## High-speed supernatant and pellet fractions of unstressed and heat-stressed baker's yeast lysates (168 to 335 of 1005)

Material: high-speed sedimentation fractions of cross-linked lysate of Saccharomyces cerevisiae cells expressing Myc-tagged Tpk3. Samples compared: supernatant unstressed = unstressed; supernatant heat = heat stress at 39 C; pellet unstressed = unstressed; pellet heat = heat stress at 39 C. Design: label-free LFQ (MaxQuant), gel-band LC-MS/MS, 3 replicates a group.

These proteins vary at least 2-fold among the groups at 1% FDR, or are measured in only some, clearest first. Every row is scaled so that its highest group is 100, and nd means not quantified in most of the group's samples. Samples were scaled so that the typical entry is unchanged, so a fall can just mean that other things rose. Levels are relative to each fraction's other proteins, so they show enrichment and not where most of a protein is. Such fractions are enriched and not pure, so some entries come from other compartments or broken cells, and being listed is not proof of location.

NOG1 (Nucleolar GTP-binding protein 1): supernatant unstressed = 14, supernatant heat = 11, pellet unstressed = 100, pellet heat = 49; RPS10A/RPS10B (Small ribosomal subunit protein eS10A): supernatant unstressed = 100, supernatant heat = 92, pellet unstressed = 7, pellet heat = 9; YHR020W (Putative proline--tRNA ligase YHR020W): supernatant unstressed = 100, supernatant heat = 87, pellet unstressed = 3, pellet heat = 9; PYC2 (Pyruvate carboxylase 2): supernatant unstressed = 100, supernatant heat = 88, pellet unstressed = 7, pellet heat = 25; PSA1 (Mannose-1-phosphate guanyltransferase): supernatant unstressed = 100, supernatant heat = 91, pellet unstressed = 7, pellet heat = 8; DRS1 (ATP-dependent RNA helicase DRS1): supernatant unstressed = 9, supernatant heat = 10, pellet unstressed = 100, pellet heat = 37; UTP20 (U3 small nucleolar RNA-associated protein 20): supernatant unstressed = 9, supernatant heat = 7, pellet unstressed = 100, pellet heat = 43; RLP7 (Ribosome biogenesis protein RLP7): supernatant unstressed = 12, supernatant heat = 10, pellet unstressed = 100, pellet heat = 33; ERG10 (Acetyl-CoA acetyltransferase): supernatant unstressed = 100, supernatant heat = 89, pellet unstressed = 6, pellet heat = 25; MRN1 (RNA-binding protein MRN1): supernatant unstressed = 14, supernatant heat = 10, pellet unstressed = 28, pellet heat = 100; LEU4 (2-isopropylmalate synthase): supernatant unstressed = 100, supernatant heat = 79, pellet unstressed = 8, pellet heat = 50; THS1 (Threonine--tRNA ligase, cytoplasmic): supernatant unstressed = 100, supernatant heat = 93, pellet unstressed = 8, pellet heat = 25; PFK2 (ATP-dependent 6-phosphofructokinase subunit beta): supernatant unstressed = 100, supernatant heat = 96, pellet unstressed = 10, pellet heat = 60; MCR1 (NADH-cytochrome b5 reductase 2): supernatant unstressed = 96, supernatant heat = 94, pellet unstressed = 10, pellet heat = 100; SNQ2 (Protein SNQ2): supernatant unstressed = 3, supernatant heat = 3, pellet unstressed = 98, pellet heat = 100; NCE102 (Non-classical export protein 2): supernatant unstressed = 7, supernatant heat = 7, pellet unstressed = 100, pellet heat = 71; TRR1 (Thioredoxin reductase 1): supernatant unstressed = 95, supernatant heat = 100, pellet unstressed = nd, pellet heat = 6; PDC1 (Pyruvate decarboxylase isozyme 1): supernatant unstressed = 100, supernatant heat = 89, pellet unstressed = 11, pellet heat = 19; RPS21B (Small ribosomal subunit protein eS21B): supernatant unstressed = 100, supernatant heat = 72, pellet unstressed = 8, pellet heat = 8.
MRH1 (Protein MRH1): supernatant unstressed = 14, supernatant heat = 11, pellet unstressed = 66, pellet heat = 100; GPH1 (Glycogen phosphorylase): supernatant unstressed = 12, supernatant heat = 16, pellet unstressed = nd, pellet heat = 100; HTS1 (Histidine--tRNA ligase, mitochondrial): supernatant unstressed = 100, supernatant heat = 83, pellet unstressed = 11, pellet heat = 5; NOG2 (Nucleolar GTP-binding protein 2): supernatant unstressed = 20, supernatant heat = 14, pellet unstressed = 100, pellet heat = 64; DBP2 (ATP-dependent RNA helicase DBP2): supernatant unstressed = 15, supernatant heat = 12, pellet unstressed = 100, pellet heat = 60; SAM1 (S-adenosylmethionine synthase 1): supernatant unstressed = 100, supernatant heat = 79, pellet unstressed = 6, pellet heat = 23; TY1B-PR1 (Transposon Ty1-PR1 Gag-Pol polyprotein): supernatant unstressed = 16, supernatant heat = 12, pellet unstressed = 100, pellet heat = 89; TRP5 (Tryptophan synthase): supernatant unstressed = 100, supernatant heat = 81, pellet unstressed = 9, pellet heat = 46; PFK1 (ATP-dependent 6-phosphofructokinase subunit alpha): supernatant unstressed = 100, supernatant heat = 88, pellet unstressed = 13, pellet heat = 46; ADE57 (Bifunctional purine biosynthetic protein ADE5,7): supernatant unstressed = 100, supernatant heat = 87, pellet unstressed = 6, pellet heat = 58; LYS4 (Homoaconitase, mitochondrial): supernatant unstressed = 100, supernatant heat = 60, pellet unstressed = 11, pellet heat = 87; TY2B-C/TY2B-LR1 (Transposon Ty2-C Gag-Pol polyprotein): supernatant unstressed = 11, supernatant heat = 17, pellet unstressed = 45, pellet heat = 100; SUI2 (Eukaryotic translation initiation factor 2 subunit alpha): supernatant unstressed = 100, supernatant heat = 79, pellet unstressed = 14, pellet heat = 6; KAR2 (Endoplasmic reticulum chaperone BiP): supernatant unstressed = 44, supernatant heat = 100, pellet unstressed = 14, pellet heat = 18; GAD1 (Glutamate decarboxylase): supernatant unstressed = 12, supernatant heat = 26, pellet unstressed = nd, pellet heat = 100; GFA1 (Glutamine--fructose-6-phosphate aminotransferase [isomerizing]): supernatant unstressed = 97, supernatant heat = 100, pellet unstressed = 11, pellet heat = 44; MBF1 (Multiprotein-bridging factor 1): supernatant unstressed = 52, supernatant heat = 100, pellet unstressed = nd, pellet heat = 8; IDI1 (Isopentenyl-diphosphate delta-isomerase): supernatant unstressed = 100, supernatant heat = 81, pellet unstressed = nd, pellet heat = 9; RPL31A (Large ribosomal subunit protein eL31A): supernatant unstressed = 100, supernatant heat = 82, pellet unstressed = 11, pellet heat = 9.
ILV3 (Dihydroxy-acid dehydratase, mitochondrial): supernatant unstressed = 100, supernatant heat = 77, pellet unstressed = 14, pellet heat = 23; NUG1 (Nuclear GTP-binding protein NUG1): supernatant unstressed = 15, supernatant heat = 14, pellet unstressed = 100, pellet heat = 45; NOP2 (25S rRNA (cytosine(2870)-C(5))-methyltransferase): supernatant unstressed = 7, supernatant heat = 8, pellet unstressed = 100, pellet heat = 45; RPS28A (Small ribosomal subunit protein eS28A): supernatant unstressed = 100, supernatant heat = 80, pellet unstressed = 7, pellet heat = 8; RPN9 (26S proteasome regulatory subunit RPN9): supernatant unstressed = 2, supernatant heat = 2, pellet unstressed = 100, pellet heat = 38; FPR3 (Peptidyl-prolyl cis-trans isomerase): supernatant unstressed = 14, supernatant heat = 15, pellet unstressed = 100, pellet heat = 49; SEC31 (Protein transport protein SEC31): supernatant unstressed = 98, supernatant heat = 100, pellet unstressed = 21, pellet heat = 12; GOR1 (Glyoxylate reductase 1): supernatant unstressed = 11, supernatant heat = 24, pellet unstressed = nd, pellet heat = 100; FKS1 (1,3-beta-glucan synthase component FKS1): supernatant unstressed = 15, supernatant heat = 11, pellet unstressed = 100, pellet heat = 52; YTM1 (Ribosome biogenesis protein YTM1): supernatant unstressed = 11, supernatant heat = 13, pellet unstressed = 100, pellet heat = 46; BMH1 (Protein BMH1): supernatant unstressed = 93, supernatant heat = 100, pellet unstressed = 14, pellet heat = 12; RPS17B/RPS17A (Small ribosomal subunit protein eS17B): supernatant unstressed = 100, supernatant heat = 85, pellet unstressed = 23, pellet heat = 10; GLN1 (Glutamine synthetase): supernatant unstressed = 86, supernatant heat = 82, pellet unstressed = 9, pellet heat = 100; RPL8A (Large ribosomal subunit protein eL8A): supernatant unstressed = 100, supernatant heat = 88, pellet unstressed = 8, pellet heat = nd; PTC2 (Protein phosphatase 2C homolog 2): supernatant unstressed = 100, supernatant heat = 87, pellet unstressed = nd, pellet heat = 13; MSC1 (Meiotic sister chromatid recombination protein 1): supernatant unstressed = 4, supernatant heat = 100, pellet unstressed = nd, pellet heat = nd; RPL12B/RPL12A (Large ribosomal subunit protein uL11B): supernatant unstressed = 100, supernatant heat = 88, pellet unstressed = 15, pellet heat = 9; SSA1 (Heat shock protein SSA1): supernatant unstressed = 41, supernatant heat = 100, pellet unstressed = 14, pellet heat = 74; IST2 (Increased sodium tolerance protein 2): supernatant unstressed = 11, supernatant heat = 9, pellet unstressed = 100, pellet heat = 54.
GAS5 (1,3-beta-glucanosyltransferase GAS5): supernatant unstressed = 10, supernatant heat = 18, pellet unstressed = 100, pellet heat = 50; NMA111 (Pro-apoptotic serine protease NMA111): supernatant unstressed = 90, supernatant heat = 100, pellet unstressed = nd, pellet heat = 10; UTP15 (U3 small nucleolar RNA-associated protein 15): supernatant unstressed = 5, supernatant heat = 4, pellet unstressed = 100, pellet heat = 47; SEC14 (SEC14 cytosolic factor): supernatant unstressed = 100, supernatant heat = 79, pellet unstressed = 8, pellet heat = 55; KRR1 (KRR1 small subunit processome component): supernatant unstressed = nd, supernatant heat = 10, pellet unstressed = 100, pellet heat = 45; BMH2 (Protein BMH2): supernatant unstressed = 95, supernatant heat = 100, pellet unstressed = 25, pellet heat = 14; AIM17 (Probable oxidoreductase AIM17): supernatant unstressed = 11, supernatant heat = 45, pellet unstressed = nd, pellet heat = 100; CAM1 (Elongation factor 1-gamma 1): supernatant unstressed = 99, supernatant heat = 100, pellet unstressed = 8, pellet heat = 8; EMG1 (Ribosomal RNA small subunit methyltransferase NEP1): supernatant unstressed = 15, supernatant heat = 12, pellet unstressed = 100, pellet heat = 39; RPL1B/RPL1A (Large ribosomal subunit protein uL1B): supernatant unstressed = 100, supernatant heat = 94, pellet unstressed = 36, pellet heat = 14; HSC82 (ATP-dependent molecular chaperone HSC82): supernatant unstressed = 51, supernatant heat = 100, pellet unstressed = 17, pellet heat = 17; KES1 (Oxysterol-binding protein homolog 4): supernatant unstressed = 100, supernatant heat = 93, pellet unstressed = nd, pellet heat = 13; GPP2 (Glycerol-1-phosphate phosphohydrolase 2): supernatant unstressed = 99, supernatant heat = 100, pellet unstressed = nd, pellet heat = 10; SEC13 (Protein transport protein SEC13): supernatant unstressed = 100, supernatant heat = 94, pellet unstressed = 10, pellet heat = 8; HMG1 (3-hydroxy-3-methylglutaryl-coenzyme A reductase 1): supernatant unstressed = 15, supernatant heat = 15, pellet unstressed = 100, pellet heat = 28; TEF4 (Elongation factor 1-gamma 2): supernatant unstressed = 100, supernatant heat = 91, pellet unstressed = 19, pellet heat = 21; IDH2 (Isocitrate dehydrogenase [NAD] subunit 2, mitochondrial): supernatant unstressed = 72, supernatant heat = 66, pellet unstressed = 8, pellet heat = 100; HOM3 (Aspartokinase): supernatant unstressed = 94, supernatant heat = 100, pellet unstressed = nd, pellet heat = 7; SOF1 (Protein SOF1): supernatant unstressed = 6, supernatant heat = 5, pellet unstressed = 100, pellet heat = 62.
SSA4 (Heat shock protein SSA4): supernatant unstressed = 28, supernatant heat = 90, pellet unstressed = 18, pellet heat = 100; RLP24 (Ribosome biogenesis protein RLP24): supernatant unstressed = 16, supernatant heat = 13, pellet unstressed = 100, pellet heat = 45; VMA1 (V-type proton ATPase catalytic subunit A): supernatant unstressed = 100, supernatant heat = 89, pellet unstressed = 17, pellet heat = 58; RPS25A/RPS25B (Small ribosomal subunit protein eS25A): supernatant unstressed = 100, supernatant heat = 96, pellet unstressed = 14, pellet heat = 5; MRT4 (Ribosome assembly factor MRT4): supernatant unstressed = 16, supernatant heat = 14, pellet unstressed = 100, pellet heat = 47; RPL17B (Large ribosomal subunit protein uL22B): supernatant unstressed = 90, supernatant heat = 100, pellet unstressed = nd, pellet heat = 11; SFA1 (S-(hydroxymethyl)glutathione dehydrogenase): supernatant unstressed = 92, supernatant heat = 100, pellet unstressed = nd, pellet heat = 15; GND1 (6-phosphogluconate dehydrogenase, decarboxylating 1): supernatant unstressed = 98, supernatant heat = 100, pellet unstressed = 16, pellet heat = 34; RPL23B/RPL23A (Large ribosomal subunit protein uL14B): supernatant unstressed = 100, supernatant heat = 93, pellet unstressed = 18, pellet heat = 13; ARG5,6 (Protein ARG5,6, mitochondrial): supernatant unstressed = 100, supernatant heat = 98, pellet unstressed = 11, pellet heat = 42; FAA4 (Long-chain-fatty-acid--CoA ligase 4): supernatant unstressed = 34, supernatant heat = 16, pellet unstressed = 15, pellet heat = 100; NUP157 (Nucleoporin NUP157): supernatant unstressed = 12, supernatant heat = 12, pellet unstressed = 100, pellet heat = 79; TCB2 (Tricalbin-2): supernatant unstressed = 13, supernatant heat = 11, pellet unstressed = 100, pellet heat = 32; TUF1 (Elongation factor Tu, mitochondrial): supernatant unstressed = 93, supernatant heat = 100, pellet unstressed = 13, pellet heat = 11; VTC4 (Vacuolar transporter chaperone complex subunit 4): supernatant unstressed = 99, supernatant heat = 100, pellet unstressed = 28, pellet heat = 11; DBP10 (ATP-dependent RNA helicase DBP10): supernatant unstressed = 8, supernatant heat = 10, pellet unstressed = 100, pellet heat = 43; YHB1 (Flavohemoprotein): supernatant unstressed = 92, supernatant heat = 57, pellet unstressed = 12, pellet heat = 100; ERG1 (Squalene epoxidase ERG1): supernatant unstressed = 94, supernatant heat = 100, pellet unstressed = 12, pellet heat = 21; RPS19B/RPS19A (Small ribosomal subunit protein eS19B): supernatant unstressed = 100, supernatant heat = 91, pellet unstressed = 33, pellet heat = 18.
RPN5 (26S proteasome regulatory subunit RPN5): supernatant unstressed = 83, supernatant heat = 100, pellet unstressed = 18, pellet heat = 10; CCT3 (T-complex protein 1 subunit gamma): supernatant unstressed = 97, supernatant heat = 100, pellet unstressed = 16, pellet heat = 22; RPL19B/RPL19A (Large ribosomal subunit protein eL19): supernatant unstressed = 100, supernatant heat = 82, pellet unstressed = 30, pellet heat = 14; PWP1 (Periodic tryptophan protein 1): supernatant unstressed = 17, supernatant heat = 16, pellet unstressed = 100, pellet heat = 46; SPT6 (Transcription elongation factor SPT6): supernatant unstressed = 100, supernatant heat = 94, pellet unstressed = 42, pellet heat = 14; GCY1 (Glycerol 2-dehydrogenase (NADP(+))): supernatant unstressed = 11, supernatant heat = 37, pellet unstressed = nd, pellet heat = 100; RPL27A/RPL27B (Large ribosomal subunit protein eL27A): supernatant unstressed = 100, supernatant heat = 99, pellet unstressed = 38, pellet heat = 16; SHM2 (Serine hydroxymethyltransferase, cytosolic): supernatant unstressed = 94, supernatant heat = 100, pellet unstressed = 17, pellet heat = 28; CCT6 (T-complex protein 1 subunit zeta): supernatant unstressed = 100, supernatant heat = 89, pellet unstressed = 8, pellet heat = 10; RPN7 (26S proteasome regulatory subunit RPN7): supernatant unstressed = 84, supernatant heat = 100, pellet unstressed = 9, pellet heat = 23; ADH3 (Alcohol dehydrogenase 3, mitochondrial): supernatant unstressed = 90, supernatant heat = 92, pellet unstressed = 5, pellet heat = 100; GLR1 (Glutathione reductase): supernatant unstressed = 37, supernatant heat = 33, pellet unstressed = 7, pellet heat = 100; IMD3 (Inosine-5'-monophosphate dehydrogenase 3): supernatant unstressed = 100, supernatant heat = 72, pellet unstressed = 12, pellet heat = 78; UTP5 (U3 small nucleolar RNA-associated protein 5): supernatant unstressed = 13, supernatant heat = 17, pellet unstressed = 100, pellet heat = 41; LYS12 (Homoisocitrate dehydrogenase, mitochondrial): supernatant unstressed = 100, supernatant heat = 89, pellet unstressed = 6, pellet heat = 20; CDC19 (Pyruvate kinase 1): supernatant unstressed = 100, supernatant heat = 95, pellet unstressed = 19, pellet heat = 90; RMT2 (Protein arginine N-methyltransferase 2): supernatant unstressed = 11, supernatant heat = nd, pellet unstressed = nd, pellet heat = 100; RPL2B/RPL2A (Large ribosomal subunit protein uL2B): supernatant unstressed = 100, supernatant heat = 91, pellet unstressed = 27, pellet heat = 13; PHB1 (Prohibitin-1): supernatant unstressed = 22, supernatant heat = 19, pellet unstressed = 100, pellet heat = 80.
NUP133 (Nucleoporin NUP133): supernatant unstressed = 22, supernatant heat = 15, pellet unstressed = 100, pellet heat = 49; ADH1 (Alcohol dehydrogenase 1): supernatant unstressed = 94, supernatant heat = 100, pellet unstressed = 20, pellet heat = 40; SEC53 (Phosphomannomutase): supernatant unstressed = 100, supernatant heat = 75, pellet unstressed = 10, pellet heat = 85; ECM33 (Cell wall protein ECM33): supernatant unstressed = 16, supernatant heat = 22, pellet unstressed = 100, pellet heat = 64; RPS7A (Small ribosomal subunit protein eS7A): supernatant unstressed = 100, supernatant heat = 88, pellet unstressed = 26, pellet heat = 14; RPT3 (26S proteasome regulatory subunit 6B homolog): supernatant unstressed = 68, supernatant heat = 68, pellet unstressed = 10, pellet heat = 100; REP1 (Partitioning protein REP1): supernatant unstressed = 12, supernatant heat = 13, pellet unstressed = nd, pellet heat = 100; RPS12 (Small ribosomal subunit protein eS12): supernatant unstressed = 100, supernatant heat = 88, pellet unstressed = 15, pellet heat = 15; IPI3 (Pre-rRNA-processing protein IPI3): supernatant unstressed = 24, supernatant heat = 20, pellet unstressed = 100, pellet heat = 49; DBF2 (Cell cycle protein kinase DBF2): supernatant unstressed = 15, supernatant heat = 14, pellet unstressed = 40, pellet heat = 100; GPA1 (Guanine nucleotide-binding protein alpha-1 subunit): supernatant unstressed = 17, supernatant heat = 19, pellet unstressed = 100, pellet heat = 73; MVD1 (Diphosphomevalonate decarboxylase): supernatant unstressed = 100, supernatant heat = 88, pellet unstressed = nd, pellet heat = 14; TOP2 (DNA topoisomerase 2): supernatant unstressed = 15, supernatant heat = 15, pellet unstressed = 100, pellet heat = 24; ADE4 (Amidophosphoribosyltransferase): supernatant unstressed = 100, supernatant heat = 100, pellet unstressed = 11, pellet heat = 22; YMR099C (Glucose-6-phosphate 1-epimerase): supernatant unstressed = 91, supernatant heat = 100, pellet unstressed = nd, pellet heat = 8; RPL28 (Large ribosomal subunit protein uL15): supernatant unstressed = 100, supernatant heat = 86, pellet unstressed = 35, pellet heat = 14; UTP21 (U3 small nucleolar RNA-associated protein 21): supernatant unstressed = 11, supernatant heat = 12, pellet unstressed = 100, pellet heat = 49; RNR1 (Ribonucleoside-diphosphate reductase large chain 1): supernatant unstressed = 100, supernatant heat = 70, pellet unstressed = 12, pellet heat = 50; RPS1B (Small ribosomal subunit protein eS1B): supernatant unstressed = 100, supernatant heat = 85, pellet unstressed = 29, pellet heat = 16.
RPS22B/RPS22A (Small ribosomal subunit protein uS8B): supernatant unstressed = 100, supernatant heat = 85, pellet unstressed = 33, pellet heat = 17; ARG8 (Acetylornithine aminotransferase, mitochondrial): supernatant unstressed = 100, supernatant heat = 95, pellet unstressed = nd, pellet heat = 16; PYK2 (Pyruvate kinase 2): supernatant unstressed = 20, supernatant heat = 19, pellet unstressed = nd, pellet heat = 100; VMA2 (V-type proton ATPase subunit B): supernatant unstressed = 53, supernatant heat = 43, pellet unstressed = 18, pellet heat = 100; DCS2 (Inactive diphosphatase DCS2): supernatant unstressed = 8, supernatant heat = 44, pellet unstressed = nd, pellet heat = 100; TDH1 (Glyceraldehyde-3-phosphate dehydrogenase 1): supernatant unstressed = 35, supernatant heat = 100, pellet unstressed = nd, pellet heat = 12; MRPL35 (Large ribosomal subunit protein mL38): supernatant unstressed = 21, supernatant heat = 13, pellet unstressed = nd, pellet heat = 100; RPS15 (Small ribosomal subunit protein uS19): supernatant unstressed = 100, supernatant heat = 78, pellet unstressed = 15, pellet heat = 9; MYO2 (Myosin-2): supernatant unstressed = 78, supernatant heat = 100, pellet unstressed = 28, pellet heat = 12; FPR4 (FK506-binding protein 4): supernatant unstressed = 10, supernatant heat = 11, pellet unstressed = 100, pellet heat = 44; DED1 (ATP-dependent RNA helicase DED1): supernatant unstressed = 22, supernatant heat = 20, pellet unstressed = 100, pellet heat = 71; VTC2 (Vacuolar transporter chaperone complex subunit 2): supernatant unstressed = 89, supernatant heat = 76, pellet unstressed = 100, pellet heat = 14; ERB1 (Ribosome biogenesis protein ERB1): supernatant unstressed = 18, supernatant heat = 19, pellet unstressed = 100, pellet heat = 58; TFS1 (Carboxypeptidase Y inhibitor): supernatant unstressed = 10, supernatant heat = 100, pellet unstressed = nd, pellet heat = 78; PHO88 (SRP-independent targeting protein 3): supernatant unstressed = 100, supernatant heat = 85, pellet unstressed = 47, pellet heat = 13; ENP1 (Essential nuclear protein 1): supernatant unstressed = 28, supernatant heat = 21, pellet unstressed = 100, pellet heat = 67; CHD1 (Chromo domain-containing protein 1): supernatant unstressed = 20, supernatant heat = 18, pellet unstressed = 100, pellet heat = 37; GBP2 (Serine/arginine (SR)-type shuttling mRNA binding protein GBP2): supernatant unstressed = 16, supernatant heat = 17, pellet unstressed = 100, pellet heat = 51; RSR1 (Ras-related protein RSR1): supernatant unstressed = nd, supernatant heat = 9, pellet unstressed = 100, pellet heat = 45.
DIS3 (Exosome complex exonuclease DIS3): supernatant unstressed = 18, supernatant heat = 18, pellet unstressed = 100, pellet heat = 34; ACS2 (Acetyl-coenzyme A synthetase 2): supernatant unstressed = 100, supernatant heat = 93, pellet unstressed = 31, pellet heat = 23; TDH2 (Glyceraldehyde-3-phosphate dehydrogenase 2): supernatant unstressed = 95, supernatant heat = 100, pellet unstressed = 10, pellet heat = 13; CCT7 (T-complex protein 1 subunit eta): supernatant unstressed = 100, supernatant heat = 74, pellet unstressed = 15, pellet heat = 55; RPB5 (DNA-directed RNA polymerases I, II, and III subunit RPABC1): supernatant unstressed = 15, supernatant heat = 17, pellet unstressed = 100, pellet heat = 45; ILV2 (Acetolactate synthase catalytic subunit, mitochondrial): supernatant unstressed = 92, supernatant heat = 73, pellet unstressed = 16, pellet heat = 100; ARO8 (Aromatic/aminoadipate aminotransferase 1): supernatant unstressed = 100, supernatant heat = 85, pellet unstressed = 4, pellet heat = 65; KGD1 (2-oxoglutarate dehydrogenase, mitochondrial): supernatant unstressed = 100, supernatant heat = 77, pellet unstressed = 15, pellet heat = 75; EMI2 (Putative glucokinase-2): supernatant unstressed = 15, supernatant heat = 23, pellet unstressed = nd, pellet heat = 100; FUR1 (Uracil phosphoribosyltransferase): supernatant unstressed = 100, supernatant heat = 82, pellet unstressed = nd, pellet heat = 12; NUP145 (Nucleoporin NUP145): supernatant unstressed = 20, supernatant heat = 18, pellet unstressed = 100, pellet heat = 41; CCT5 (T-complex protein 1 subunit epsilon): supernatant unstressed = 100, supernatant heat = 89, pellet unstressed = 12, pellet heat = 31; NUP188 (Nucleoporin NUP188): supernatant unstressed = 12, supernatant heat = 13, pellet unstressed = 100, pellet heat = 51; ADH6 (NADP-dependent alcohol dehydrogenase 6): supernatant unstressed = 100, supernatant heat = 83, pellet unstressed = nd, pellet heat = 11; RPL6A (Large ribosomal subunit protein eL6A): supernatant unstressed = 100, supernatant heat = 88, pellet unstressed = 8, pellet heat = 16; RPS16B/RPS16A (Small ribosomal subunit protein uS9B): supernatant unstressed = 100, supernatant heat = 90, pellet unstressed = 43, pellet heat = 16.